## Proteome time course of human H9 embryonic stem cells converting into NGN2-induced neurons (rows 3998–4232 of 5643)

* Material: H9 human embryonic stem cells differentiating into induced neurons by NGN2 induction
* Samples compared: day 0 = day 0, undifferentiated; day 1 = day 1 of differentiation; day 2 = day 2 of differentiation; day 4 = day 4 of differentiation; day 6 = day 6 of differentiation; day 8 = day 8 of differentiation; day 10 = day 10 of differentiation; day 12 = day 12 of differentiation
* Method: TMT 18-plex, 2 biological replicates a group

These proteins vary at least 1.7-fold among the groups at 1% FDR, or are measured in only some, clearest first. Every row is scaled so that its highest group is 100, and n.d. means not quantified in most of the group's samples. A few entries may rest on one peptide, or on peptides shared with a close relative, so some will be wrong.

gene name,name,day 0,day 1,day 2,day 4,day 6,day 8,day 10,day 12
RPL7,Large ribosomal subunit protein uL30,100,81,61,49,44,51,49,41
SYNE2,Nesprin-2,52,48,56,68,100,66,73,91
ESS2,Splicing factor ESS-2 homolog,100,74,77,75,86,49,54,70
TOE1,Target of EGR1 protein 1,86,97,100,89,80,60,57,51
PPP6R3,Serine/threonine-protein phosphatase 6 regulatory subunit 3,86,100,96,78,78,52,51,61
CDAN1,Codanin-1,41,48,61,61,62,100,91,61
COMMD2,COMM domain-containing protein 2,35,32,52,79,62,100,82,72
CAP2,Adenylyl cyclase-associated protein 2,50,57,67,86,91,100,82,63
EEF1B2,Elongation factor 1-beta,95,100,83,68,60,47,57,65
WDR11,WD repeat-containing protein 11,50,71,89,100,90,95,96,92
XRN1,5'-3' exoribonuclease 1,50,79,97,100,92,70,75,87
RAB11FIP5,"Isoform of Q9BXF6, Rab11 family-interacting protein 5",84,83,100,66,46,49,49,53
RCN2,Reticulocalbin-2,46,62,64,64,73,100,98,85
NME2,Nucleoside diphosphate kinase B,100,79,66,49,37,40,44,37
FAM234B,Protein FAM234B,77,56,54,32,38,46,74,100
ASF1B,Histone chaperone ASF1B,100,82,99,59,43,46,42,31
FABP5,Fatty acid-binding protein 5,100,79,74,59,50,47,57,54
IDH3G,"Isocitrate dehydrogenase [NAD] subunit gamma, mitochondrial",47,52,65,67,69,91,95,100
RRAS,Ras-related protein R-Ras,100,99,99,87,66,51,59,74
CLK2,Dual specificity protein kinase CLK2,100,97,76,73,56,71,53,52
KIF4A,Chromosome-associated kinesin KIF4A,77,100,97,77,82,56,57,52
CDK5RAP3,CDK5 regulatory subunit-associated protein 3,51,71,87,98,99,100,97,96
RPL11,Large ribosomal subunit protein uL5,100,85,64,56,52,53,47,44
LAMTOR5,Ragulator complex protein LAMTOR5,30,73,50,65,65,100,94,81
TTL,Tubulin--tyrosine ligase,49,49,53,60,77,86,91,100
HARS1,"Histidine--tRNA ligase, cytoplasmic",51,64,75,78,78,96,100,100
TBC1D8,TBC1 domain family member 8,71,95,100,70,46,47,38,27
PAQR4,Progestin and adipoQ receptor family member 4,67,45,62,55,64,88,100,93
MROH1,Maestro heat-like repeat-containing protein family member 1,48,60,81,61,63,72,88,100
STN1,CST complex subunit STN1,51,67,79,93,87,93,100,91
TPGS2,Tubulin polyglutamylase complex subunit 2,98,44,52,54,68,97,99,100
UBASH3B,Ubiquitin-associated and SH3 domain-containing protein B,51,48,50,62,58,72,93,100
RPL5,Large ribosomal subunit protein uL18,100,97,79,65,60,59,56,52
MAP3K1,Mitogen-activated protein kinase kinase kinase 1,51,85,79,78,98,97,100,94
CDK2AP1,Cyclin-dependent kinase 2-associated protein 1,100,69,43,36,48,47,52,48
NR2C2AP,Nuclear receptor 2C2-associated protein,100,84,60,64,52,38,42,48
EDRF1,Erythroid differentiation-related factor 1,79,100,68,61,59,56,51,54
CHMP2A,Charged multivesicular body protein 2a,37,62,72,100,91,61,61,90
ZNF641,Zinc finger protein 641,40,61,71,89,96,88,86,100
HOMEZ,Homeobox and leucine zipper protein Homez,38,55,62,74,76,100,97,100
PANK4,4'-phosphopantetheine phosphatase,45,55,52,57,65,76,89,100
AAMP,Angio-associated migratory cell protein,95,100,92,65,58,69,59,48
MOB2,MOB kinase activator 2,50,50,56,59,73,75,86,100
SLC31A1,High affinity copper uptake protein 1,51,71,53,40,38,100,94,56
PRPF40B,Pre-mRNA-processing factor 40 homolog B,100,38,40,67,82,43,52,69
NDUFA4,Cytochrome c oxidase subunit NDUFA4,60,63,52,67,82,87,94,100
SMIM19,Small integral membrane protein 19,61,82,100,76,56,62,57,44
HSPA13,Heat shock 70 kDa protein 13,52,65,63,66,76,97,98,100
NUP160,Nuclear pore complex protein Nup160,100,69,60,56,67,47,40,47
CDC27,Cell division cycle protein 27 homolog,75,100,93,71,66,54,50,51
NDUFC2,NADH dehydrogenase [ubiquinone] 1 subunit C2,47,48,45,58,66,81,89,100
HPS1,BLOC-3 complex member HPS1,33,53,54,53,58,100,77,79
WDR33,pre-mRNA 3' end processing protein WDR33,100,77,59,60,63,51,51,53
CENPS,Centromere protein S,94,100,71,66,67,45,36,44
ACBD7,Acyl-CoA-binding domain-containing protein 7,43,68,92,100,90,57,52,56
CBX3,Chromobox protein homolog 3,100,59,56,36,31,67,73,44
UAP1L1,UDP-N-acetylhexosamine pyrophosphorylase-like protein 1,90,74,100,73,49,50,56,70
TRMT112,Multifunctional methyltransferase subunit TRM112-like protein,100,69,57,49,44,48,43,40
LLPH,Protein LLP homolog,100,83,71,70,58,54,49,51
HECTD1,"Isoform of Q9ULT8, HECT-type E3 ubiquitin transferase",84,100,71,58,51,55,57,53
UPF2,Regulator of nonsense transcripts 2,100,81,55,65,83,41,42,63
ADAT2,tRNA-specific adenosine deaminase 2,100,59,49,52,46,49,46,42
ILKAP,Integrin-linked kinase-associated serine/threonine phosphatase 2C,49,70,94,100,90,94,78,78
TRMT10C,tRNA methyltransferase 10 homolog C,98,100,98,94,83,52,47,64
SNRNP27,U4/U6.U5 small nuclear ribonucleoprotein 27 kDa protein,37,57,55,72,100,57,61,93
SFXN1,Sideroflexin-1,52,55,62,71,85,91,98,100
TMEM245,Transmembrane protein 245,47,49,65,68,86,78,89,100
ZMYND8,MYND-type zinc finger-containing chromatin reader ZMYND8,100,50,46,47,40,51,50,46
DIDO1,Death-inducer obliterator 1,100,87,82,83,79,55,51,60
RNF220,E3 ubiquitin-protein ligase RNF220,100,44,53,49,55,42,38,42
SPTAN1,"Spectrin alpha chain, non-erythrocytic 1",50,81,92,90,82,87,96,100
CAPZA1,F-actin-capping protein subunit alpha-1,49,51,63,76,82,97,100,95
YJU2,Splicing factor YJU2,100,85,67,49,46,49,50,48
FNBP1L,Formin-binding protein 1-like,88,88,65,63,74,51,59,100
TXNDC5,Thioredoxin domain-containing protein 5,100,91,83,65,61,63,53,47
SENP5,Sentrin-specific protease 5,52,63,79,99,100,85,86,95
RBM28,RNA-binding protein 28,100,80,76,77,64,53,48,51
CAMLG,Guided entry of tail-anchored proteins factor CAMLG,46,35,40,39,46,76,100,77
MKLN1,Muskelin,100,99,81,63,60,60,53,53
SCLT1,Sodium channel and clathrin linker 1,85,90,100,73,66,49,48,44
KLHL13,Kelch-like protein 13,97,100,97,64,56,58,51,47
PSTPIP2,Proline-serine-threonine phosphatase-interacting protein 2,45,53,71,92,100,77,94,91
SZT2,KICSTOR complex protein SZT2,44,55,67,98,95,100,96,99
OXCT1,"Succinyl-CoA:3-ketoacid coenzyme A transferase 1, mitochondrial",52,60,71,79,80,98,100,97
FSD1,Fibronectin type III and SPRY domain-containing protein 1,62,60,65,52,53,64,87,100
AASDHPPT,L-aminoadipate-semialdehyde dehydrogenase-phosphopantetheinyl transferase,46,60,67,78,81,92,99,100
SH3RF1,E3 ubiquitin-protein ligase SH3RF1,50,71,81,80,87,89,96,100
IGF2BP1,Insulin-like growth factor 2 mRNA-binding protein 1,47,53,59,80,96,78,68,100
ATP6V1B1,"V-type proton ATPase subunit B, kidney isoform",51,61,68,78,79,90,95,100
BEX3,Protein BEX3,84,100,54,43,55,40,40,37
HCN4,Potassium/sodium hyperpolarization-activated cyclic nucleotide-gated channel 4,51,100,80,39,46,67,66,45
GNPNAT1,Glucosamine 6-phosphate N-acetyltransferase,87,100,99,80,74,46,40,43
LPIN2,Phosphatidate phosphatase LPIN2,49,55,67,100,76,61,65,55
AHNAK2,Protein AHNAK2,62,68,94,53,51,88,100,97
PGAM1,Phosphoglycerate mutase 1,84,99,100,75,50,69,70,63
ANGPTL2,Angiopoietin-related protein 2,44,52,80,93,100,90,94,95
DDX56,Probable ATP-dependent RNA helicase DDX56,100,87,63,65,54,53,45,48
HS6ST2,Heparan-sulfate 6-O-sulfotransferase 2,96,60,64,100,64,37,33,24
RAB9A,Ras-related protein Rab-9A,100,90,81,64,56,57,55,52
POLD2,DNA polymerase delta subunit 2,100,86,95,81,74,57,52,46
RANBP6,Ran-binding protein 6,100,82,74,69,69,49,51,62
CNDP2,Cytosolic non-specific dipeptidase,100,63,55,51,51,62,63,60
STON2,Stonin-2,73,47,48,60,70,80,90,100
RAPGEF1,Rap guanine nucleotide exchange factor 1,58,51,57,67,70,86,93,100
KIF21A,Kinesin-like protein KIF21A,100,85,70,52,56,54,67,75
NBEA,Neurobeachin,100,68,52,59,73,81,90,99
RBMS1,"RNA-binding motif, single-stranded-interacting protein 1",100,65,51,61,51,52,51,49
MRI1,Methylthioribose-1-phosphate isomerase,100,78,67,63,58,61,54,50
AGO2,Protein argonaute-2,100,87,61,54,59,53,52,65
ZFYVE21,Zinc finger FYVE domain-containing protein 21,100,58,58,62,62,56,47,51
UFL1,E3 UFM1-protein ligase 1,53,66,81,97,100,99,100,100
NXN,Nucleoredoxin,60,52,61,71,77,87,97,100
DNAJC15,DnaJ homolog subfamily C member 15,100,74,55,42,41,56,63,46
HAUS4,HAUS augmin-like complex subunit 4,100,81,94,76,73,61,55,52
CD83,CD83 antigen,100,45,44,52,65,58,56,56
PPIG,Peptidyl-prolyl cis-trans isomerase G,100,55,50,59,63,36,48,52
NDUFV1,"NADH dehydrogenase [ubiquinone] flavoprotein 1, mitochondrial",50,52,57,69,74,81,94,100
TBC1D5,TBC1 domain family member 5,54,56,75,95,98,97,100,98
MAP2K6,Dual specificity mitogen-activated protein kinase kinase 6,83,53,58,63,79,97,100,99
PARG,Poly(ADP-ribose) glycohydrolase,97,99,100,83,79,62,45,62
MID2,Probable E3 ubiquitin-protein ligase MID2,69,90,62,44,58,77,83,100
RPL9,Large ribosomal subunit protein uL6,100,68,53,42,37,57,75,36
ITPR2,"Inositol 1,4,5-trisphosphate-gated calcium channel ITPR2",100,56,60,48,56,73,81,67
ZNF253,Zinc finger protein 253,55,100,49,40,41,48,45,49
CTH,Cystathionine gamma-lyase,72,100,97,70,59,57,48,52
SPRYD4,SPRY domain-containing protein 4,80,92,93,100,77,69,59,50
RPL26L1,Ribosomal protein uL24-like,100,87,74,59,48,75,71,52
CHID1,Chitinase domain-containing protein 1,74,59,51,66,84,95,95,100
CERS2,Ceramide synthase 2,100,78,65,50,56,62,61,58
RPS28,Small ribosomal subunit protein eS28,100,89,71,58,53,53,53,53
EIF5A,Eukaryotic translation initiation factor 5A-1,100,77,72,57,46,49,51,47
RPL12,Large ribosomal subunit protein uL11,100,92,79,63,52,63,61,53
ABCD1,ATP-binding cassette sub-family D member 1,65,50,49,62,74,70,97,100
MAP3K5,Mitogen-activated protein kinase kinase kinase 5,98,100,67,57,48,76,56,45
SBNO1,Protein strawberry notch homolog 1,100,86,72,65,60,52,56,58
MTHFS,5-formyltetrahydrofolate cyclo-ligase,80,95,100,99,92,56,45,59
RPL14,Large ribosomal subunit protein eL14,100,99,79,63,55,60,55,52
UBTF,Nucleolar transcription factor 1,100,56,41,50,55,66,78,90
UBR4,E3 ubiquitin-protein ligase UBR4,100,78,64,56,56,52,52,61
C6orf136,Uncharacterized protein C6orf136,38,46,52,66,80,92,100,90
VPS13D,Intermembrane lipid transfer protein VPS13D,100,86,88,65,56,53,54,51
BBS4,BBSome complex member BBS4,86,42,49,81,91,95,100,94
FBRSL1,"Isoform of Q9HCM7, Fibrosin-1-like protein",85,63,51,53,63,93,100,100
HSPBP1,Hsp70-binding protein 1,100,82,65,52,52,58,59,56
NOP56,Nucleolar protein 56,100,47,43,46,50,49,53,58
LAMTOR2,Ragulator complex protein LAMTOR2,52,66,73,100,93,94,97,95
ARGLU1,Arginine and glutamate-rich protein 1,100,38,35,41,58,48,46,50
KRR1,KRR1 small subunit processome component homolog,100,80,70,66,57,46,47,48
MED10,Mediator of RNA polymerase II transcription subunit 10,53,42,36,61,100,36,39,50
ZNF808,Zinc finger protein 808,76,100,68,49,47,44,46,44
LARS1,"Leucine--tRNA ligase, cytoplasmic",100,91,74,64,57,53,56,57
RNPEPL1,Aminopeptidase RNPEPL1,45,57,71,65,86,100,98,83
FAM222B,Protein FAM222B,100,64,51,55,54,58,61,63
POLR2H,"DNA-directed RNA polymerases I, II, and III subunit RPABC3",84,100,90,70,50,50,49,50
SMARCA1,SWI/SNF-related matrix-associated actin-dependent regulator of chromatin subfamily A member 1,100,65,51,51,50,57,56,57
TRPC4AP,Short transient receptor potential channel 4-associated protein,100,89,79,70,66,56,49,64
MAPKAPK3,MAP kinase-activated protein kinase 3,100,83,83,74,60,51,44,38
RPS6KB2,Ribosomal protein S6 kinase beta-2,67,64,86,100,75,62,55,44
GEMIN6,Gem-associated protein 6,100,63,58,58,42,50,43,38
CLDND1,Claudin domain-containing protein 1,52,63,61,70,82,79,89,100
EFCAB2,Dynein regulatory complex protein 8,36,69,67,34,65,84,100,83
CDK2,Cyclin-dependent kinase 2,52,72,68,71,100,54,44,82
COX7C,"Cytochrome c oxidase subunit 7C, mitochondrial",46,55,58,78,100,41,61,90
QSOX2,Sulfhydryl oxidase 2,66,90,100,84,68,52,42,50
INSM1,Insulinoma-associated protein 1,53,40,36,43,69,87,83,100
H2AZ1,Histone H2A.Z,100,70,56,49,53,89,81,77
MTHFD1,"C-1-tetrahydrofolate synthase, cytoplasmic",100,79,76,65,59,57,61,50
RUSC2,AP-4 complex accessory subunit RUSC2,46,47,54,57,70,87,99,100
CLSPN,Claspin,99,100,84,63,69,52,51,59
TMEM214,Transmembrane protein 214,100,90,74,59,57,62,50,55
GLRX3,Glutaredoxin-3,100,79,67,56,53,54,55,53
IRAK4,Interleukin-1 receptor-associated kinase 4,48,55,78,98,92,99,98,100
GINS2,DNA replication complex GINS protein PSF2,100,97,97,74,80,59,54,47
KANSL2,KAT8 regulatory NSL complex subunit 2,84,100,72,76,89,54,35,73
NCDN,Neurochondrin,35,71,51,43,48,51,66,100
TJP1,Tight junction protein 1,51,92,100,90,92,84,78,78
DONSON,Protein downstream neighbor of Son,100,95,63,62,64,33,38,43
MKNK1,MAP kinase-interacting serine/threonine-protein kinase 1,93,77,100,75,72,70,59,50
GFRA3,GDNF family receptor alpha-3,65,100,90,76,63,54,50,44
TELO2,Telomere length regulation protein TEL2 homolog,100,92,88,62,58,57,56,54
GCFC2,Intron Large complex component GCFC2,51,64,78,100,91,81,77,63
DUSP3,Dual specificity protein phosphatase 3,63,48,58,91,81,100,94,94
ATIC,Bifunctional purine biosynthesis protein ATIC,100,86,76,66,58,61,57,50
MTCH2,Mitochondrial carrier homolog 2,54,57,64,71,70,94,98,100
EHMT2,Histone-lysine N-methyltransferase EHMT2,100,64,57,47,49,54,48,51
UQCRQ,Cytochrome b-c1 complex subunit 8,100,36,36,46,39,74,74,59
PRKAB1,5'-AMP-activated protein kinase subunit beta-1,52,57,64,86,91,97,90,100
CYTH1,Cytohesin-1,61,39,48,65,67,92,100,77
RYK,Tyrosine-protein kinase RYK,100,98,89,77,86,57,41,53
SERPINB9,Serpin B9,94,100,85,74,52,59,55,53
BRPF3,Bromodomain and PHD finger-containing protein 3,97,100,61,48,44,58,46,43
EIF1AD,Probable RNA-binding protein EIF1AD,100,78,64,48,56,63,68,69
CAPRIN1,Caprin-1,100,85,67,52,51,53,55,52
INPP4A,Inositol polyphosphate-4-phosphatase type I A,49,66,74,72,75,91,97,100
GFRA1,GDNF family receptor alpha-1,40,54,47,48,57,99,100,85
NAA16,"N-alpha-acetyltransferase 16, NatA auxiliary subunit",100,86,84,78,73,50,51,57
NARS1,"Asparagine--tRNA ligase, cytoplasmic",100,82,70,56,50,57,60,60
LGALS3BP,Galectin-3-binding protein,100,80,58,38,40,47,54,54
MPP1,55 kDa erythrocyte membrane protein,100,54,50,50,56,74,81,75
LYPLAL1,Lysophospholipase-like protein 1,45,64,66,97,93,100,95,90
PPP1CB,Serine/threonine-protein phosphatase PP1-beta catalytic subunit,42,64,83,97,85,100,95,97
GNG12,Guanine nucleotide-binding protein G(I)/G(S)/G(O) subunit gamma-12,100,93,84,100,96,61,49,50
MFSD10,Major facilitator superfamily domain-containing protein 10,96,100,82,53,57,68,71,78
WASH2P,WAS protein family homolog 2,53,60,79,90,87,91,95,100
STARD13,StAR-related lipid transfer protein 13,79,92,100,74,64,43,42,41
TIMM10B,Mitochondrial import inner membrane translocase subunit Tim10 B,100,52,55,81,90,39,38,46
CAMK1D,Calcium/calmodulin-dependent protein kinase type 1D,58,54,58,62,88,99,98,100
AFF4,AF4/FMR2 family member 4,100,67,58,53,59,38,40,47
DENR,Density-regulated protein,80,46,47,46,43,89,100,57
EIF3I,Eukaryotic translation initiation factor 3 subunit I,100,84,71,64,56,44,47,48
MED1,Mediator of RNA polymerase II transcription subunit 1,81,59,61,93,100,42,44,64
LARGE1,Xylosyl- and glucuronyltransferase LARGE1,100,67,55,51,55,55,52,48
NDUFAF4,NADH dehydrogenase [ubiquinone] 1 alpha subcomplex assembly factor 4,57,52,57,78,83,89,100,90
ATG7,Ubiquitin-like modifier-activating enzyme ATG7,49,65,81,96,94,100,95,92
TTI1,TELO2-interacting protein 1 homolog,90,100,97,74,73,57,54,58
WDR48,WD repeat-containing protein 48,44,79,92,93,100,50,42,99
TXNDC9,Thioredoxin domain-containing protein 9,100,81,68,51,57,87,91,80
SUPT16H,FACT complex subunit SPT16,100,60,45,46,49,40,34,48
RFC4,Replication factor C subunit 4,100,93,93,78,69,59,57,53
DNALI1,Axonemal dynein light intermediate polypeptide 1,46,45,54,72,71,81,90,100
ERGIC1,Endoplasmic reticulum-Golgi intermediate compartment protein 1,57,54,59,65,83,98,100,97
AGFG2,Arf-GAP domain and FG repeat-containing protein 2,35,62,100,72,59,72,77,58
STRADB,STE20-related kinase adapter protein beta,39,56,62,90,99,78,89,100
PDIK1L,Serine/threonine-protein kinase PDIK1L,100,94,72,66,54,52,44,42
RPL24,Large ribosomal subunit protein eL24,100,88,75,63,55,65,63,52
ARSK,Arylsulfatase K,87,87,100,91,78,64,61,53
NEU1,Sialidase-1,54,100,97,44,46,44,48,51
C11orf98,Uncharacterized protein C11orf98,100,79,54,50,60,57,51,53
NMT2,Glycylpeptide N-tetradecanoyltransferase 2,49,59,63,72,71,100,97,82
NCKIPSD,NCK-interacting protein with SH3 domain,85,100,86,57,54,59,58,56
CNNM3,Metal transporter CNNM3,100,71,84,73,65,57,55,47
CNNM2,Metal transporter CNNM2,46,67,89,75,73,67,82,100
TAOK3,Serine/threonine-protein kinase TAO3,100,66,77,82,76,46,54,69
PJA1,E3 ubiquitin-protein ligase Praja-1,100,54,73,61,52,49,49,57
TMEM231,Transmembrane protein 231,47,48,40,71,83,100,89,78